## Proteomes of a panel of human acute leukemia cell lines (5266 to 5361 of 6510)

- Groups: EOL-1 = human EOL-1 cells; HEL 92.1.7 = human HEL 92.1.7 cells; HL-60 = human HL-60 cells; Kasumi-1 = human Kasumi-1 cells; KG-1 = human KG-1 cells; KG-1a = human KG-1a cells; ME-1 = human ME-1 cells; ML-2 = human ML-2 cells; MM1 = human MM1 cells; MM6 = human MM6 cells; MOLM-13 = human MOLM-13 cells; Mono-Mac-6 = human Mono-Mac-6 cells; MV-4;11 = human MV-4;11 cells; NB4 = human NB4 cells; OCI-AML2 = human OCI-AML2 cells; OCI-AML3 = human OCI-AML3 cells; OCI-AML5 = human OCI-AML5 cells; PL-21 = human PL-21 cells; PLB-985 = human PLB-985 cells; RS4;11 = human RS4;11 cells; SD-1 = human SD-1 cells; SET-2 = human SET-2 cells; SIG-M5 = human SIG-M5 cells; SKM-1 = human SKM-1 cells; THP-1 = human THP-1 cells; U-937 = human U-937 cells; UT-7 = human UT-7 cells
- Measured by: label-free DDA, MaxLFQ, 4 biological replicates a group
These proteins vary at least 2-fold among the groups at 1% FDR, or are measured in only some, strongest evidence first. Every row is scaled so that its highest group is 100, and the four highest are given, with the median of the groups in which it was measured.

| symbol | accession | levels |
| --- | --- | --- |
| VSIR | Q9H7M9 | SKM-1 (100), SET-2 (68), PL-21 (60), THP-1 (58), median of 21 (32) |
| ATG5 | Q9H1Y0 | MM6 (100), THP-1 (89), OCI-AML5 (85), Mono-Mac-6 (83), median of 27 (61) |
| BTBD2 | Q9BX70 | MM1 (100), OCI-AML3 (66), EOL-1 (48), MV-4;11 (45), median of 11 (34) |
| ATL1 | Q8WXF7 | ME-1 (100), RS4;11 (30), THP-1 (25), SET-2 (20) |
| NKAP | Q8N5F7 | NB4 (100), OCI-AML2 (91), PL-21 (86), ML-2 (84), median of 27 (68) |
| ZWILCH | Q9H900 | ML-2 (100), RS4;11 (97), KG-1 (68), THP-1 (67), median of 27 (53) |
| DUS2 | Q9NX74 | KG-1 (100), KG-1a (77), UT-7 (68), Kasumi-1 (64), median of 23 (51) |
| DGUOK | Q16854 | HL-60 (100), MM1 (54), SIG-M5 (49), KG-1 (45), median of 21 (35) |
| EHBP1 | Q8NDI1 | OCI-AML3 (100), SET-2 (46), HEL 92.1.7 (41), MM1 (40), median of 18 (31) |
| AKT1S1 | Q96B36 | UT-7 (100), Mono-Mac-6 (81), MOLM-13 (72), HEL 92.1.7 (66), median of 20 (49) |
| PPP1R12C | Q9BZL4 | OCI-AML2 (100), KG-1a (86), OCI-AML3 (80), MV-4;11 (80), median of 23 (60) |
| PPFIBP2 | Q8ND30 | SD-1 (100), SIG-M5 (95), NB4 (54), PLB-985 (53), median of 13 (50) |
| USE1 | Q9NZ43 | UT-7 (100), KG-1a (96), ME-1 (90), HEL 92.1.7 (82), median of 27 (64) |
| DNAJC15 | Q9Y5T4 | SIG-M5 (100), EOL-1 (98), UT-7 (91), OCI-AML3 (89), median of 16 (61) |
| GMFB | P60983 | KG-1a (100), MV-4;11 (92), PLB-985 (92), MM1 (91), median of 27 (67) |
| ISG20L2 | Q9H9L3 | PLB-985 (100), PL-21 (93), SKM-1 (85), UT-7 (57), median of 27 (41) |
| CRELD1 | Q96HD1 | THP-1 (100), MM1 (100), NB4 (97), HL-60 (92), median of 13 (61) |
| STARD7 | Q9NQZ5 | ME-1 (100), SKM-1 (91), U-937 (81), HL-60 (78), median of 27 (58) |
| VNN1 | O95497 | ME-1 (100), U-937 (5) |
| ACTR1B | P42025 | Kasumi-1 (100), Mono-Mac-6 (94), NB4 (88), MM6 (80), median of 27 (69) |
| GTF3C3 | Q9Y5Q9 | HEL 92.1.7 (100), MM6 (90), SIG-M5 (90), ML-2 (87), median of 27 (67) |
| HDGFL3 | Q9Y3E1 | HEL 92.1.7 (100), SKM-1 (96), RS4;11 (56), SET-2 (55), median of 8 (52) |
| ESCO2 | Q56NI9 | MOLM-13 (100), U-937 (95), ML-2 (85), HL-60 (80), median of 19 (53) |
| CHD8 | Q9HCK8 | SET-2 (100), THP-1 (99), MM6 (99), KG-1a (94), median of 27 (78) |
| NR2C2 | P49116 | RS4;11 (100), KG-1a (85), EOL-1 (70), HEL 92.1.7 (69), median of 24 (55) |
| ZBTB11 | O95625 | ME-1 (100), HEL 92.1.7 (99), KG-1a (69), ML-2 (65), median of 26 (52) |
| HDAC3 | O15379 | MOLM-13 (100), ME-1 (96), OCI-AML2 (92), OCI-AML3 (89), median of 27 (75) |
| COMTD1 | Q86VU5 | MM1 (100), SD-1 (80), Kasumi-1 (78), RS4;11 (75), median of 16 (43) |
| SNX11 | Q9Y5W9 | SD-1 (100), THP-1 (28), OCI-AML2 (25), ML-2 (23), median of 11 (16) |
| DVL2 | O14641 | UT-7 (100), RS4;11 (79), Mono-Mac-6 (70), HEL 92.1.7 (69), median of 27 (51) |
| C1orf50 | Q9BV19 | THP-1 (100), SET-2 (79), Mono-Mac-6 (51), MM6 (46), median of 23 (34) |
| KHDC4 | Q7Z7F0 | SET-2 (100), THP-1 (98), HEL 92.1.7 (87), PL-21 (78), median of 27 (63) |
| WDFY2 | Q96P53 | THP-1 (100), SIG-M5 (55), PL-21 (47), OCI-AML5 (43), median of 13 (31) |
| PRL | P01236 | RS4;11 (100), EOL-1 (57), MM6 (53), UT-7 (32), median of 5 (53) |
| TIMM17B | O60830 | Kasumi-1 (100), Mono-Mac-6 (87), NB4 (84), SKM-1 (83), median of 27 (65) |
| ECT2 | Q9H8V3 | UT-7 (100), SKM-1 (39), MM6 (39), Mono-Mac-6 (36), median of 10 (19) |
| FAM83D | Q9H4H8 | UT-7 (100), HEL 92.1.7 (38), SET-2 (34), ML-2 (29), median of 10 (23) |
| DFFB | O76075 | HL-60 (100), ME-1 (99), Kasumi-1 (54), MV-4;11 (52), median of 16 (26) |
| TRIM32 | Q13049 | SD-1 (100), MM6 (89), Mono-Mac-6 (79), Kasumi-1 (79), median of 19 (63) |
| TUBGCP4 | Q9UGJ1 | UT-7 (100), EOL-1 (94), PL-21 (91), OCI-AML2 (84), median of 27 (61) |
| WDCP | Q9H6R7 | HL-60 (100), RS4;11 (93), U-937 (72), HEL 92.1.7 (72), median of 24 (43) |
| ATF6B | Q99941 | THP-1 (100), EOL-1 (70), Mono-Mac-6 (68), PL-21 (59), median of 18 (48) |
| RINT1 | Q6NUQ1 | HL-60 (100), Kasumi-1 (70), NB4 (63), ME-1 (58), median of 27 (45) |
| PMS1 | P54277 | U-937 (100), HEL 92.1.7 (83), Kasumi-1 (74), SD-1 (70), median of 25 (56) |
| ASPM | Q8IZT6 | UT-7 (100), MOLM-13 (56), RS4;11 (47), KG-1 (47), median of 14 (34) |
| RNF169 | Q8NCN4 | KG-1a (100), ML-2 (74), ME-1 (70), SET-2 (64), median of 24 (53) |
| WDR73 | Q6P4I2 | THP-1 (100), PLB-985 (68), HL-60 (66), MM6 (58), median of 24 (42) |
| ERCC3 | P19447 | HL-60 (100), KG-1 (96), UT-7 (89), NB4 (84), median of 27 (63) |
| VPS8 | Q8N3P4 | MM1 (100), HL-60 (96), Kasumi-1 (91), SKM-1 (88), median of 27 (54) |
| TAPBPL | Q9BX59 | MM1 (100), SD-1 (88), ML-2 (68), MOLM-13 (49), median of 16 (28) |
| AKAP9 | Q99996 | RS4;11 (100), Mono-Mac-6 (91), UT-7 (83), OCI-AML3 (77), median of 27 (56) |
| ADGRE2 | Q9UHX3 | KG-1a (100), MOLM-13 (91), OCI-AML3 (72), KG-1 (70), median of 13 (51) |
| STX18 | Q9P2W9 | MM6 (100), EOL-1 (98), MM1 (95), Mono-Mac-6 (90), median of 27 (67) |
| MALSU1 | Q96EH3 | HL-60 (100), SD-1 (74), MM6 (71), MOLM-13 (67), median of 26 (46) |
| ERCC1 | P07992 | SD-1 (100), ML-2 (96), OCI-AML2 (96), KG-1a (85), median of 27 (54) |
| PRRC2B | Q5JSZ5 | RS4;11 (100), SET-2 (90), UT-7 (81), SD-1 (66), median of 21 (49) |
| SYNJ2 | O15056 | KG-1a (100), UT-7 (68), SKM-1 (63), HEL 92.1.7 (60), median of 12 (47) |
| MED20 | Q9H944 | OCI-AML2 (100), Mono-Mac-6 (86), THP-1 (74), RS4;11 (64), median of 27 (54) |
| DHX40 | Q8IX18 | RS4;11 (100), HL-60 (78), SET-2 (75), ME-1 (72), median of 24 (55) |
| LAPTM5 | Q13571 | SD-1 (100), SIG-M5 (65), KG-1a (51), MM1 (43), median of 13 (39) |
| METTL2B/METTL2A | Q6P1Q9 | PLB-985 (100), Mono-Mac-6 (76), HL-60 (75), OCI-AML3 (72), median of 27 (54) |
| KCNE5 | Q9UJ90 | MM1 (100), Mono-Mac-6 (49), OCI-AML2 (43), SIG-M5 (15) |
| ZNF430 | Q9H8G1 | UT-7 (100), SET-2 (58), RS4;11 (54), SKM-1 (43), median of 13 (38) |
| MT-ATP8 | P03928 | SD-1 (100), HL-60 (99), SIG-M5 (63), Kasumi-1 (59), median of 26 (35) |
| KLC4 | Q9NSK0 | UT-7 (100), MM1 (74), KG-1 (69), OCI-AML2 (69), median of 25 (49) |
| BDH2 | Q9BUT1 | RS4;11 (100), ME-1 (90), MM1 (87), Kasumi-1 (78), median of 15 (44) |
| ARL6IP6 | Q8N6S5 | OCI-AML2 (100), EOL-1 (92), RS4;11 (89), MV-4;11 (88), median of 24 (56) |
| PHF21A | Q96BD5 | OCI-AML2 (100), OCI-AML3 (87), Kasumi-1 (85), MOLM-13 (84), median of 24 (56) |
| SSH3 | Q8TE77 | MM1 (100), MV-4;11 (96), Mono-Mac-6 (95), MM6 (82), median of 9 (73) |
| PPM1H | Q9ULR3 | ME-1 (100), UT-7 (37), SET-2 (33), SKM-1 (15) |
| GAB1 | Q13480 | RS4;11 (100), SET-2 (11) |
| RAB33B | Q9H082 | EOL-1 (100), HL-60 (91), PL-21 (87), ME-1 (87), median of 21 (60) |
| ANO10 | Q9NW15 | HEL 92.1.7 (100), SET-2 (94), ME-1 (44), KG-1a (41), median of 16 (31) |
| AGAP3 | Q96P47 | OCI-AML3 (100), NB4 (96), KG-1 (94), Mono-Mac-6 (83), median of 20 (59) |
| STK32C | Q86UX6 | ME-1 (100), UT-7 (34), MV-4;11 (19), MOLM-13 (19), median of 6 (19) |
| COPZ1 | P61923 | THP-1 (100), OCI-AML5 (94), Mono-Mac-6 (93), MV-4;11 (86), median of 27 (69) |
| GPN1 | Q9HCN4 | Kasumi-1 (100), OCI-AML5 (94), U-937 (93), PLB-985 (83), median of 27 (66) |
| AFTPH | Q6ULP2 | SD-1 (100), ML-2 (86), Mono-Mac-6 (74), MM1 (71), median of 27 (56) |
| ARL14EP | Q8N8R7 | RS4;11 (100), OCI-AML3 (98), EOL-1 (92), OCI-AML5 (73), median of 24 (61) |
| INTS11 | Q5TA45 | HL-60 (100), UT-7 (73), ML-2 (73), SIG-M5 (68), median of 27 (56) |
| CWC25 | Q9NXE8 | SIG-M5 (100), NB4 (97), ML-2 (88), UT-7 (88), median of 27 (60) |
| KANK2 | Q63ZY3 | UT-7 (100), OCI-AML3 (66), Mono-Mac-6 (58), HEL 92.1.7 (53), median of 9 (53) |
| THOC7 | Q6I9Y2 | ML-2 (100), RS4;11 (77), Kasumi-1 (73), OCI-AML3 (66), median of 27 (51) |
| SURF1 | Q15526 | MV-4;11 (100), Kasumi-1 (99), ML-2 (86), SD-1 (75), median of 16 (56) |
| RPS26/RPS26P11 | P62854 | SD-1 (100), HEL 92.1.7 (99), PLB-985 (82), KG-1a (75), median of 27 (60) |
| NAA30 | Q147X3 | KG-1a (100), OCI-AML5 (58), HL-60 (54), RS4;11 (53), median of 25 (42) |
| TMEM223 | A0PJW6 | SKM-1 (100), HL-60 (76), SET-2 (74), Kasumi-1 (68), median of 19 (44) |
| FN3K | Q9H479 | SET-2 (100), MM6 (39), THP-1 (24), HEL 92.1.7 (23), median of 7 (23) |
| MCL1 | Q07820 | SIG-M5 (100), OCI-AML3 (78), PLB-985 (74), THP-1 (46), median of 12 (40) |
| COMMD6 | Q7Z4G1 | MM6 (100), SD-1 (89), U-937 (85), SET-2 (80), median of 24 (59) |
| NECAP1 | Q8NC96 | KG-1 (100), KG-1a (88), MM1 (81), ML-2 (78), median of 17 (60) |
| PHC3 | Q8NDX5 | ML-2 (100), THP-1 (90), MOLM-13 (87), OCI-AML2 (79), median of 17 (57) |
| GDPGP1 | Q6ZNW5 | SD-1 (100), UT-7 (88), HEL 92.1.7 (79), RS4;11 (72), median of 22 (47) |
| PLA2G15 | Q8NCC3 | OCI-AML3 (100), OCI-AML5 (83), NB4 (72), MV-4;11 (72), median of 25 (36) |
| SVIP | Q8NHG7 | KG-1a (100), SD-1 (72), UT-7 (59), RS4;11 (39), median of 9 (38) |
| GXYLT1 | Q4G148 | ML-2 (100), SIG-M5 (87), THP-1 (86), U-937 (67), median of 21 (55) |